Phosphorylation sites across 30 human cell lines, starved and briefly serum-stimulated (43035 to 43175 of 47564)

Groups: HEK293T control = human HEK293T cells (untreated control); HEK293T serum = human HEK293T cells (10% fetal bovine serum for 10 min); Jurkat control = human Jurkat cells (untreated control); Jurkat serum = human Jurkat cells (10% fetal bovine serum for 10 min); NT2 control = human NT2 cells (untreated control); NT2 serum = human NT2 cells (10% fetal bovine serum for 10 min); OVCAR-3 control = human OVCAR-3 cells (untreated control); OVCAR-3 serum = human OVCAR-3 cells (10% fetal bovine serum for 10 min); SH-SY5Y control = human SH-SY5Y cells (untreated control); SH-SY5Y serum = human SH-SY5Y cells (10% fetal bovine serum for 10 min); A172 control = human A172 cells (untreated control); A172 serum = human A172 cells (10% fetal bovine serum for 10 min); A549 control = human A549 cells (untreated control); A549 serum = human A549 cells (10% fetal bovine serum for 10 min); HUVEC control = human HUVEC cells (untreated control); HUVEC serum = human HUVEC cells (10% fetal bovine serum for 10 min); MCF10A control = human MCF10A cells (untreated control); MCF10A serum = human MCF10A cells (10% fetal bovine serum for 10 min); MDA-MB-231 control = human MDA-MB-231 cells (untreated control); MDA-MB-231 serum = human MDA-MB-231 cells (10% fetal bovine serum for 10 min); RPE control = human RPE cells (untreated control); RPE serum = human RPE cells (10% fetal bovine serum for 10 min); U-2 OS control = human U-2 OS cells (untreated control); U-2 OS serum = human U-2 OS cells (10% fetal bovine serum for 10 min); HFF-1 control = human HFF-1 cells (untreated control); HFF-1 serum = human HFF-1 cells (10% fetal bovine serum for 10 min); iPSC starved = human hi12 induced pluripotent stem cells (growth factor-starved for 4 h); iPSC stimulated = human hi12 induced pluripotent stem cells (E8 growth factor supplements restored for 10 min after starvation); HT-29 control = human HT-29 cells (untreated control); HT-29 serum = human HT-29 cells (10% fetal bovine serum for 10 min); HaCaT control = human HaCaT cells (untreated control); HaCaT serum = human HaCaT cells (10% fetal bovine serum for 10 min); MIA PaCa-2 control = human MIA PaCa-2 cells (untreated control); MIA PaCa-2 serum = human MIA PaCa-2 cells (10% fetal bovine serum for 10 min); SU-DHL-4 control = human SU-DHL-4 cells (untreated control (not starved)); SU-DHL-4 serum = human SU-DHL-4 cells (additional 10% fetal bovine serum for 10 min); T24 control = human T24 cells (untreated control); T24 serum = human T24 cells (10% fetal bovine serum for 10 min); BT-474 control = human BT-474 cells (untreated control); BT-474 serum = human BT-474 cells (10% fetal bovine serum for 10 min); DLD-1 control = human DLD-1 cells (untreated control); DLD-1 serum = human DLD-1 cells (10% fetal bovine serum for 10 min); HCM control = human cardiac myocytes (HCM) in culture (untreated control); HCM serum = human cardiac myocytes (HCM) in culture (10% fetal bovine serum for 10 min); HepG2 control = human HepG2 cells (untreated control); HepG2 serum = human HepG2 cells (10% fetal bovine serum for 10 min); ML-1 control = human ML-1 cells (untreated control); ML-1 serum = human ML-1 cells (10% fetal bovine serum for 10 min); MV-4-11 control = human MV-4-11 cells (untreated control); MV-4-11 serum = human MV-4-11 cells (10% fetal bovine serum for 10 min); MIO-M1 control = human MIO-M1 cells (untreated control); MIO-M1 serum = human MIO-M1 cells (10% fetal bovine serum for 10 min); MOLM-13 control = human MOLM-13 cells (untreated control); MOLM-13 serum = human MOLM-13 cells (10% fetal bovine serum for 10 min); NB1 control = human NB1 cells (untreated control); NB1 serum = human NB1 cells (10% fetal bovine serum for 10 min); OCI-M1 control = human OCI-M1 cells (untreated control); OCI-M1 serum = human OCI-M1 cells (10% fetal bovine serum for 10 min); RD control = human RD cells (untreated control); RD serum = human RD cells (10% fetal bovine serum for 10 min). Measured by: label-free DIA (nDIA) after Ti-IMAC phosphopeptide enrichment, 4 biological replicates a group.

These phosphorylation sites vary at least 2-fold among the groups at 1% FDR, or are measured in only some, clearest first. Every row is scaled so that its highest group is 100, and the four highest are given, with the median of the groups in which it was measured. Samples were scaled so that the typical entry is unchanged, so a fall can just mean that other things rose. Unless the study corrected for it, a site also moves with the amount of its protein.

| gene | residue | accession | name | levels |
| --- | --- | --- | --- | --- |
| GAS2L3 | T611 | Q86XJ1 | GAS2-like protein 3 | iPSC stimulated (100), iPSC starved (6) |
| PACSIN3 | S327 | Q9UKS6 | Protein kinase C and casein kinase substrate in neurons protein 3 | MIA PaCa-2 control (100), RPE control (86), RPE serum (45), MIA PaCa-2 serum (7) |
| SOX3 | S250 | P41225 | Transcription factor SOX-3 | iPSC starved (100), iPSC stimulated (97), ML-1 control (33), NT2 control (33), median of 6 (33) |
| PRRC2C | S940 | Q9Y520 | Protein PRRC2C | HCM control (100), SH-SY5Y serum (15), SH-SY5Y control (12), HCM serum (11), median of 6 (11) |
| TAOK3 | T316 | Q9H2K8 | Serine/threonine-protein kinase TAO3 | MV-4-11 serum (100), MV-4-11 control (95), MOLM-13 serum (69), MOLM-13 control (7) |
| RUFY1 | S618 | Q96T51 | RUN and FYVE domain-containing protein 1 | MOLM-13 control (100), HaCaT serum (42), MOLM-13 serum (14), HaCaT control (6) |
| CCDC22 | T397 | O60826 | Coiled-coil domain-containing protein 22 | MV-4-11 serum (100), MV-4-11 control (94), MOLM-13 serum (28), SU-DHL-4 control (22), median of 6 (22) |
| WWC1 | S108 | Q8IX03 | Protein KIBRA | A549 control (100), A549 serum (82), BT-474 control (24), BT-474 serum (15) |
| AK1 | S178 | P00568 | Adenylate kinase isoenzyme 1 | HaCaT control (100), HT-29 serum (73), NB1 serum (70), HT-29 control (56), median of 14 (34) |
| IL4R | S355 | P24394 | Interleukin-4 receptor subunit alpha | HCM serum (100), OCI-M1 control (39), HCM control (21), OCI-M1 serum (5) |
| CORO7 | S807 | P57737 | Coronin-7 | SU-DHL-4 control (100), SU-DHL-4 serum (79), MOLM-13 serum (65), MOLM-13 control (61), median of 8 (40) |
| ESCO2 | T248 | Q56NI9 | N-acetyltransferase ESCO2 | SH-SY5Y serum (100), SH-SY5Y control (7) |
| HSF4 | S491 | Q9ULV5 | Heat shock factor protein 4 | NB1 serum (100), NB1 control (68), SH-SY5Y control (58), HT-29 serum (52), median of 10 (32) |
| ATP11C | S1112 | Q8NB49 | Phospholipid-transporting ATPase IG | OVCAR-3 control (100), A549 control (31), OVCAR-3 serum (18), A549 serum (16) |
| TEAD3 | S145 | Q99594 | Transcriptional enhancer factor TEF-5 | HFF-1 control (100), HFF-1 serum (6) |
| CCNL2 | S441 | Q96S94 | Cyclin-L2 | HEK293T serum (100), iPSC starved (80), iPSC stimulated (80), OVCAR-3 serum (76), median of 18 (49) |
| MTMR3 | S361 | Q13615 | Phosphatidylinositol-3,5-bisphosphate 3-phosphatase MTMR3 | HUVEC control (100), HUVEC serum (5) |
| RHBDF2 | S115 | Q6PJF5 | Inactive rhomboid protein 2 | OVCAR-3 control (100), OVCAR-3 serum (10) |
| COBL | S1142 | O75128 | Protein cordon-bleu | DLD-1 serum (100), BT-474 serum (14), DLD-1 control (12), BT-474 control (10) |
| PIK3R1 | S536 | P27986 | Phosphatidylinositol 3-kinase regulatory subunit alpha | SU-DHL-4 control (100), SU-DHL-4 serum (74), OVCAR-3 control (20), OVCAR-3 serum (7) |
| ZC3H3 | S211 | Q8IXZ2 | Zinc finger CCCH domain-containing protein 3 | BT-474 control (100), T24 control (75), OCI-M1 control (67), BT-474 serum (66), median of 10 (39) |
| EHBP1L1 | S661 | Q8N3D4 | EH domain-binding protein 1-like protein 1 | HaCaT control (100), HaCaT serum (89), SU-DHL-4 control (37), SU-DHL-4 serum (5) |
| IQGAP1 | S1212 | P46940 | Ras GTPase-activating-like protein IQGAP1 | A172 control (100), A172 serum (87), MCF10A serum (56), A549 serum (41), median of 18 (23) |
| MYCT1 | S109 | Q8N699 | Myc target protein 1 | HUVEC serum (100), HUVEC control (68), HCM serum (12), HCM control (6) |
| FAM114A2 | S209 | Q9NRY5 | Protein FAM114A2 | HCM control (100), ML-1 serum (64), ML-1 control (32), HCM serum (6) |
| USP15 | Y204 | Q9Y4E8 | Ubiquitin carboxyl-terminal hydrolase 15 | RD control (100), RD serum (83), MOLM-13 control (32), MOLM-13 serum (7) |
| KIF24 | S1268 | Q5T7B8 | Kinesin-like protein KIF24 | SU-DHL-4 serum (100), OVCAR-3 control (90), NB1 control (70), Jurkat control (62), median of 24 (32) |
| AJUBA | S196 | Q96IF1 | LIM domain-containing protein ajuba | HepG2 serum (100), HepG2 control (68), MDA-MB-231 control (32), MDA-MB-231 serum (17) |
| DPPA4 | S45 | Q7L190 | Developmental pluripotency-associated protein 4 | iPSC stimulated (100), iPSC starved (73), NT2 control (25), NT2 serum (17) |
| CLEC16A | S982 | Q2KHT3 | Protein CLEC16A | MIA PaCa-2 serum (100), MIA PaCa-2 control (45), iPSC stimulated (7), iPSC starved (6) |
| NSD2 | S280 | O96028 | Histone-lysine N-methyltransferase NSD2 | Jurkat serum (100), Jurkat control (87), MV-4-11 control (40), MV-4-11 serum (5) |
| RIPOR1 | S427 | Q6ZS17 | Rho family-interacting cell polarization regulator 1 | HFF-1 control (100), HFF-1 serum (8) |
| KNL1 | S765 | Q8NG31 | Outer kinetochore KNL1 complex subunit KNL1 | T24 control (100), HEK293T control (48), DLD-1 control (31), OCI-M1 serum (29), median of 10 (21) |
| TRAFD1 | S528 | O14545 | TRAF-type zinc finger domain-containing protein 1 | HEK293T serum (100), HUVEC control (95), HUVEC serum (8), HEK293T control (5) |
| SNX33 | Y147 | Q8WV41 | Sorting nexin-33 | RPE serum (100), RPE control (65), A549 serum (29), HFF-1 serum (22), median of 8 (15) |
| TRPS1 | S92 | Q9UHF7 | Zinc finger transcription factor Trps1 | DLD-1 control (100), RPE serum (88), RPE control (79), NT2 control (42), median of 10 (17) |
| OXSR1 | S324 and/or S325 | O95747 | Serine/threonine-protein kinase OSR1 | MIO-M1 serum (100), HaCaT serum (83), MIO-M1 control (53), U-2 OS control (43), median of 8 (41) |
| C11orf96 | S82 | Q7Z7L8 | Uncharacterized protein C11orf96 | SH-SY5Y control (100), SH-SY5Y serum (92), NB1 control (34), NB1 serum (8) |
| RPE | S169 | Q96AT9 | Ribulose-phosphate 3-epimerase | HepG2 control (100), HepG2 serum (83), HCM control (21), HCM serum (13) |
| IQSEC1 | S204 | Q6DN90 | IQ motif and SEC7 domain-containing protein 1 | SU-DHL-4 control (100), MIO-M1 serum (99), SU-DHL-4 serum (78), ML-1 control (58), median of 8 (32) |
| CAMK2N2 | S25 | Q96S95 | Calcium/calmodulin-dependent protein kinase II inhibitor 2 | NT2 serum (100), NT2 control (11) |
| RAD50 | S560 | Q92878 | DNA repair protein RAD50 | SU-DHL-4 control (100), SU-DHL-4 serum (9) |
| HSPB7 | S46 | Q9UBY9 | Heat shock protein beta-7 | HFF-1 control (100), HCM control (54), HFF-1 serum (26), HCM serum (9) |
| TPR | S2054 | P12270 | Nucleoprotein TPR | MV-4-11 control (100), SH-SY5Y serum (99), MV-4-11 serum (97), U-2 OS serum (84), median of 16 (29) |
| HIRIP3 | S289 | Q9BW71 | HIRA-interacting protein 3 | Jurkat control (100), Jurkat serum (6) |
| FRY | T2002 | Q5TBA9 | Protein furry homolog | MV-4-11 control (100), MV-4-11 serum (73), MOLM-13 control (19), MOLM-13 serum (18) |
| SPATA2 | S316 | Q9UM82 | Spermatogenesis-associated protein 2 | OVCAR-3 serum (100), OVCAR-3 control (7) |
| DNMBP | S1436 | Q6XZF7 | Dynamin-binding protein | T24 serum (100), T24 control (51), HT-29 serum (45), HaCaT serum (42), median of 6 (42) |
| PRKDC | S1065 | P78527 | DNA-dependent protein kinase catalytic subunit | MOLM-13 control (100), SU-DHL-4 control (83), MOLM-13 serum (65), OCI-M1 serum (47), median of 8 (45) |
| PLEKHA1 | S328 | Q9HB21 | Pleckstrin homology domain-containing family A member 1 | HEK293T serum (100), ML-1 control (96), HEK293T control (83), HT-29 control (83), median of 14 (44) |
| PKP3 | Y210 | Q9Y446 | Plakophilin-3 | OVCAR-3 serum (100), OVCAR-3 control (40), A549 control (23), A549 serum (8) |
| XPNPEP1 | Y439 | Q9NQW7 | Xaa-Pro aminopeptidase 1 | RPE serum (100), RPE control (72), HCM control (26), T24 serum (21), median of 6 (21) |
| DDX3Y | S267 | O15523 | ATP-dependent RNA helicase DDX3Y | SU-DHL-4 control (100), MOLM-13 control (92), MOLM-13 serum (69), SU-DHL-4 serum (69), median of 6 (69) |
| DENND4C | Y616 | Q5VZ89 | DENN domain-containing protein 4C | RPE serum (100), U-2 OS control (96), RPE control (35), MIO-M1 control (29), median of 6 (29) |
| CEP89 | Y157 | Q96ST8 | Centrosomal protein of 89 kDa | A172 control (100), SU-DHL-4 serum (88), SU-DHL-4 control (78), A172 serum (72), median of 8 (71) |
| TANC2 | S1824 | Q9HCD6 | Protein TANC2 | OVCAR-3 serum (100), OVCAR-3 control (9) |
| MED13L | S870 | Q71F56 | Mediator of RNA polymerase II transcription subunit 13-like | MIA PaCa-2 serum (100), HaCaT control (92), MIA PaCa-2 control (69), A549 serum (66), median of 6 (66) |
| RESF1 | S1208 | Q9HCM1 | Retroelement silencing factor 1 | T24 serum (100), Jurkat control (99), T24 control (76), OVCAR-3 control (47), median of 12 (40) |
| DAD1 | S2 | P61803 | Dolichyl-diphosphooligosaccharide--protein glycosyltransferase subunit DAD1 | HepG2 control (100), HepG2 serum (92), HT-29 control (28), HT-29 serum (25) |
| LRRC8D | S604 | Q7L1W4 | Volume-regulated anion channel subunit LRRC8D | OVCAR-3 serum (100), OVCAR-3 control (50), SU-DHL-4 serum (19), MIO-M1 serum (17), median of 6 (17) |
| SOX15 | S7 | O60248 | Transcription factor SOX-15 | HaCaT control (100), HaCaT serum (84), MCF10A serum (18), MCF10A control (13) |
| FYCO1 | S1343 | Q9BQS8 | FYVE and coiled-coil domain-containing protein 1 | HCM control (100), HCM serum (49), HFF-1 serum (16), OVCAR-3 serum (10), median of 6 (10) |
| RRP1B | S224 | Q14684 | Ribosomal RNA processing protein 1 homolog B | iPSC stimulated (100), OCI-M1 serum (84), iPSC starved (23), OCI-M1 control (16), median of 6 (16) |
| PARD3 | S152 | Q8TEW0 | Partitioning defective 3 homolog | iPSC starved (100), iPSC stimulated (10) |
| EIF5A | T65 | P63241 | Eukaryotic translation initiation factor 5A-1 | MOLM-13 serum (100), MOLM-13 control (87), MV-4-11 serum (77), MV-4-11 control (74), median of 12 (29) |
| ADGRA2 | S1120 | Q96PE1 | Adhesion G protein-coupled receptor A2 | HFF-1 control (100), HUVEC serum (27), HUVEC control (21), HFF-1 serum (6) |
| ZBTB14 | S132 | O43829 | Zinc finger and BTB domain-containing protein 14 | HEK293T serum (100), SU-DHL-4 control (85), SU-DHL-4 serum (75), HEK293T control (8) |
| PDZD2 | S1499 | O15018 | PDZ domain-containing protein 2 | BT-474 control (100), BT-474 serum (7) |
| POLR2C | S122 | P19387 | DNA-directed RNA polymerase II subunit RPB3 | MOLM-13 control (100), MOLM-13 serum (5) |
| ACLY | S52 | P53396 | ATP-citrate synthase | A549 control (100), ML-1 serum (50), A549 serum (48), ML-1 control (44), median of 8 (24) |
| PLEKHO2 | S167 | Q8TD55 | Pleckstrin homology domain-containing family O member 2 | HFF-1 serum (100), HFF-1 control (12) |
| RHBG | S208 | Q9H310 | Ammonium transporter Rh type B | HaCaT control (100), A172 control (58), HFF-1 control (57), HaCaT serum (41), median of 10 (32) |
| MYO10 | S729 | Q9HD67 | Unconventional myosin-X | NT2 serum (100), iPSC starved (70), NT2 control (39), iPSC stimulated (6) |
| UBN1 | S722 | Q9NPG3 | Ubinuclein-1 | SU-DHL-4 control (100), SU-DHL-4 serum (10) |
| ASH2L | S101 | Q9UBL3 | Set1/Ash2 histone methyltransferase complex subunit ASH2 | OCI-M1 serum (100), A172 serum (96), MOLM-13 serum (92), U-2 OS serum (49), median of 10 (28) |
| RUSC2 | S911 | Q8N2Y8 | AP-4 complex accessory subunit RUSC2 | HCM control (100), RPE control (28), ML-1 control (24), HCM serum (16), median of 6 (16) |
| EIF6 | S230 | P56537 | Eukaryotic translation initiation factor 6 | T24 serum (100), ML-1 control (82), T24 control (73), MDA-MB-231 control (57), median of 8 (52) |
| FBRSL1 | S844 | Q9HCM7 | Fibrosin-1-like protein | BT-474 control (100), HEK293T control (95), BT-474 serum (64), MV-4-11 serum (45), median of 8 (41) |
| MACF1 | S2248 | Q9UPN3 | Microtubule-actin cross-linking factor 1, isoforms 1/2/3/4/5 | HUVEC serum (100), HUVEC control (50), OCI-M1 control (28), RD serum (27), median of 8 (23) |
| CYP51A1 | S167 | Q16850 | Lanosterol 14-alpha demethylase | OCI-M1 control (100), OCI-M1 serum (93), HepG2 control (23), HepG2 serum (14) |
| CD248 | T748 | Q9HCU0 | Endosialin | SH-SY5Y serum (100), SH-SY5Y control (55), iPSC stimulated (15), iPSC starved (11) |
| MTCL3 | S630 | Q5TF21 | Microtubule cross-linking factor 3 | NB1 control (100), NB1 serum (87), SH-SY5Y serum (23), SH-SY5Y control (15) |
| EPS15L1 | T113 | Q9UBC2 | Epidermal growth factor receptor substrate 15-like 1 | A172 serum (100), MDA-MB-231 serum (75), A172 control (74), HUVEC serum (71), median of 30 (34) |
| ZNF592 | S342 | Q92610 | Zinc finger protein 592 | NT2 serum (100), NT2 control (8) |
| IL17RA | T780 | Q96F46 | Interleukin-17 receptor A | U-2 OS serum (100), MOLM-13 control (97), MV-4-11 control (82), MV-4-11 serum (39), median of 8 (32) |
| VCL | T697 | P18206 | Vinculin | RD control (100), RD serum (94), RPE control (39), RPE serum (5) |
| SCRIB | S1225 | Q14160 | Protein scribble homolog | A172 serum (100), A172 control (8) |
| TBC1D31 | S1015 | Q96DN5 | TBC1 domain family member 31 | A549 control (100), A549 serum (93), OCI-M1 control (34), OCI-M1 serum (10), median of 6 (10) |
| YEATS2 | T580 | Q9ULM3 | YEATS domain-containing protein 2 | A549 control (100), A549 serum (87), MIO-M1 serum (46), MIO-M1 control (8) |
| TARS1 | T453 | P26639 | Threonine--tRNA ligase 1, cytoplasmic | SH-SY5Y control (100), MCF10A control (88), MIO-M1 control (84), SH-SY5Y serum (63), median of 22 (20) |
| MIER1 | S122 | Q8N108 | Mesoderm induction early response protein 1 | OCI-M1 serum (100), OCI-M1 control (56), NT2 serum (43), NT2 control (11) |
| DENND4A | S957 | Q7Z401 | C-myc promoter-binding protein | HCM serum (100), HUVEC serum (20), HCM control (15), HepG2 serum (14), median of 6 (14) |
| S100A11 | S41 | P31949 | Protein S100-A11 | HaCaT control (100), MCF10A control (72), ML-1 serum (69), HaCaT serum (48), median of 12 (39) |
| CPSF4 | S227 | O95639 | Cleavage and polyadenylation specificity factor subunit 4 | Jurkat control (100), SU-DHL-4 control (19), HT-29 control (11), SU-DHL-4 serum (8), median of 6 (8) |
| CNST | T294 | Q6PJW8 | Consortin | HaCaT serum (100), HaCaT control (6) |
| TICRR | S1512 | Q7Z2Z1 | Treslin | MV-4-11 control (100), MV-4-11 serum (46), iPSC starved (34), iPSC stimulated (26), median of 8 (15) |
| NUP88 | S437 | Q99567 | Nuclear pore complex protein Nup88 | MOLM-13 serum (100), MOLM-13 control (74), NT2 serum (17), NT2 control (6) |
| RAVER1 | T214 | Q8IY67 | Ribonucleoprotein PTB-binding 1 | MOLM-13 serum (100), MOLM-13 control (83), OCI-M1 control (16), OCI-M1 serum (15) |
| STX16 | T7 | O14662 | Syntaxin-16 | MIA PaCa-2 serum (100), MIA PaCa-2 control (100), BT-474 serum (50), BT-474 control (34), median of 6 (34) |
| PLPP7 | S43 | Q8NBV4 | Inactive phospholipid phosphatase 7 | MIO-M1 serum (100), MIO-M1 control (7) |
| COL17A1 | S117 | Q9UMD9 | Collagen alpha-1(XVII) chain | MCF10A control (100), MCF10A serum (8) |
| EBF4 | S565 | Q9BQW3 | Transcription factor COE4 | NB1 serum (100), NB1 control (53), SH-SY5Y control (35), SH-SY5Y serum (7) |
| GATA3 | S397 | P23771 | Trans-acting T-cell-specific transcription factor GATA-3 | SH-SY5Y serum (100), T24 control (56), SH-SY5Y control (49), T24 serum (11) |
| BTRC | S292 | Q9Y297 | F-box/WD repeat-containing protein 1A | BT-474 serum (100), BT-474 control (7) |
| VPS50 | S28 | Q96JG6 | Syndetin | SH-SY5Y serum (100), SH-SY5Y control (26), HEK293T serum (11), A172 serum (7), median of 6 (7) |
| DLGAP5 | T201 | Q15398 | Disks large-associated protein 5 | MDA-MB-231 control (100), SH-SY5Y serum (35), SH-SY5Y control (33), MDA-MB-231 serum (6) |
| CSPG4 | T2261 | Q6UVK1 | Chondroitin sulfate proteoglycan 4 | MIO-M1 serum (100), MIO-M1 control (28), HCM control (22), HCM serum (5) |
| RIMBP3C | S326 | A6NJZ7 | RIMS-binding protein 3C | Jurkat control (100), Jurkat serum (86), A172 control (44), A172 serum (22), median of 6 (22) |
| DTNB | T356 | O60941 | Dystrobrevin beta | MCF10A serum (100), HepG2 control (41), DLD-1 serum (31), HepG2 serum (25), median of 14 (18) |
| NAMPT | T251 | P43490 | Nicotinamide phosphoribosyltransferase | HUVEC control (100), MDA-MB-231 serum (35), RPE serum (27), MDA-MB-231 control (16), median of 6 (16) |
| APPL1 | T399 | Q9UKG1 | DCC-interacting protein 13-alpha | HUVEC control (100), HUVEC serum (95), MDA-MB-231 control (81), MDA-MB-231 serum (56), median of 6 (56) |
| JAKMIP1 | T381 | Q96N16 | Janus kinase and microtubule-interacting protein 1 | Jurkat serum (100), HEK293T control (44), HEK293T serum (15), Jurkat control (7) |
| KIF1C | S1060 | O43896 | Kinesin-like protein KIF1C | HUVEC serum (100), HUVEC control (99), HCM serum (72), HFF-1 control (41), median of 8 (28) |
| PCDH11X | S1339 | Q9BZA7 | Protocadherin-11 X-linked | iPSC starved (100), iPSC stimulated (99), NT2 control (34), NT2 serum (13) |
| HRH1 | S357 | P35367 | Histamine H1 receptor | U-2 OS serum (100), MDA-MB-231 serum (79), U-2 OS control (64), MDA-MB-231 control (5) |
| LARP1B | T452 | Q659C4 | La-related protein 1B | MIA PaCa-2 serum (100), MIA PaCa-2 control (7) |
| PIK3CG | S131 | P48736 | Phosphatidylinositol 4,5-bisphosphate 3-kinase catalytic subunit gamma isoform | SU-DHL-4 serum (100), SU-DHL-4 control (76), MOLM-13 control (20), MOLM-13 serum (6) |
| ASAP1 | S428 | Q9ULH1 | Arf-GAP with SH3 domain, ANK repeat and PH domain-containing protein 1 | HUVEC serum (100), HUVEC control (87), OVCAR-3 control (45), HCM serum (40), median of 10 (35) |
| CLIC6 | S377 | Q96NY7 | Chloride intracellular channel protein 6 | NT2 serum (100), MDA-MB-231 serum (44), MDA-MB-231 control (28), NT2 control (7) |
| RIN2 | S79 | Q8WYP3 | Ras and Rab interactor 2 | T24 serum (100), T24 control (45), HaCaT control (25), HaCaT serum (14) |
| THEMIS2 | S441 | Q5TEJ8 | Protein THEMIS2 | OCI-M1 control (100), OCI-M1 serum (12) |
| ABCC1 | S243 | P33527 | Multidrug resistance-associated protein 1 | HepG2 serum (100), HepG2 control (88), ML-1 serum (21), ML-1 control (14) |
| HNRNPUL2 | S543 | Q1KMD3 | Heterogeneous nuclear ribonucleoprotein U-like protein 2 | SU-DHL-4 control (100), SU-DHL-4 serum (74), HT-29 serum (42), HT-29 control (38), median of 6 (38) |
| RNF213 | S67 | Q63HN8 | E3 ubiquitin-protein ligase RNF213 | T24 serum (100), iPSC stimulated (79), iPSC starved (32), U-2 OS control (25), median of 8 (21) |
| SZRD1 | S105 | Q7Z422 | SUZ RNA-binding domain-containing | U-2 OS serum (100), MDA-MB-231 control (92), OVCAR-3 serum (72), MDA-MB-231 serum (65), median of 10 (40) |
| CLASP2 | S512 | O75122 | CLIP-associating protein 2 | SH-SY5Y control (100), SH-SY5Y serum (77), HEK293T control (74), RD control (64), median of 14 (33) |
| MROH6 | S40 | A6NGR9 | Maestro heat-like repeat-containing protein family member 6 | DLD-1 serum (100), HT-29 serum (72), OVCAR-3 serum (25), HT-29 control (12), median of 8 (8) |
| FLNB | T994 | O75369 | Filamin-B | T24 control (100), T24 serum (12) |
| PAWR | T8 | Q96IZ0 | PRKC apoptosis WT1 regulator protein | DLD-1 serum (100), DLD-1 control (5) |
| AJM1 | S576 | C9J069 | Apical junction component 1 homolog | A172 control (100), HepG2 control (54), A172 serum (51), RPE control (34), median of 10 (22) |
| TUBB3 | S48 | Q13509 | Tubulin beta-3 chain | SU-DHL-4 control (100), SU-DHL-4 serum (63), ML-1 control (39), MIO-M1 serum (33), median of 8 (20) |
| TTBK2 | T820 | Q6IQ55 | Tau-tubulin kinase 2 | T24 serum (100), OCI-M1 control (42), MCF10A serum (18), MCF10A control (16), median of 8 (13) |
| NSD1 | S2364 | Q96L73 | Histone-lysine N-methyltransferase, H3 lysine-36 specific | HEK293T control (100), HEK293T serum (37), BT-474 serum (32), BT-474 control (5) |
| CCDC120 | S496 | Q96HB5 | Coiled-coil domain-containing protein 120 | U-2 OS serum (100), iPSC starved (57), A549 control (42), HEK293T serum (42), median of 10 (30) |
| KIZ | S436 | Q2M2Z5 | Centrosomal protein kizuna | MOLM-13 serum (100), OCI-M1 control (97), OCI-M1 serum (68), A172 control (48), median of 6 (48) |
| NIPBL | S1597 | Q6KC79 | Nipped-B-like protein | HUVEC serum (100), HUVEC control (38), U-2 OS control (13), U-2 OS serum (10) |
| BCOR | S209 | Q6W2J9 | BCL-6 corepressor | iPSC stimulated (100), iPSC starved (87), HEK293T serum (22), HEK293T control (9) |
| NDUFAB1 | S99 | O14561 | Acyl carrier protein, mitochondrial | HepG2 serum (100), RD control (50), HepG2 control (44), ML-1 serum (42), median of 10 (17) |
| OSBPL6 | S426 | Q9BZF3 | Oxysterol-binding protein-related protein 6 | MIO-M1 serum (100), HEK293T serum (91), OCI-M1 control (80), OCI-M1 serum (61), median of 8 (51) |
| TIAM1 | S1534 | Q13009 | Rho guanine nucleotide exchange factor TIAM1 | MDA-MB-231 control (100), NB1 serum (49), MDA-MB-231 serum (47), NT2 serum (44), median of 14 (26) |
| TNS2 | Y456 | Q63HR2 | Tensin-2 | RPE serum (100), U-2 OS serum (66), HUVEC serum (61), U-2 OS control (58), median of 10 (30) |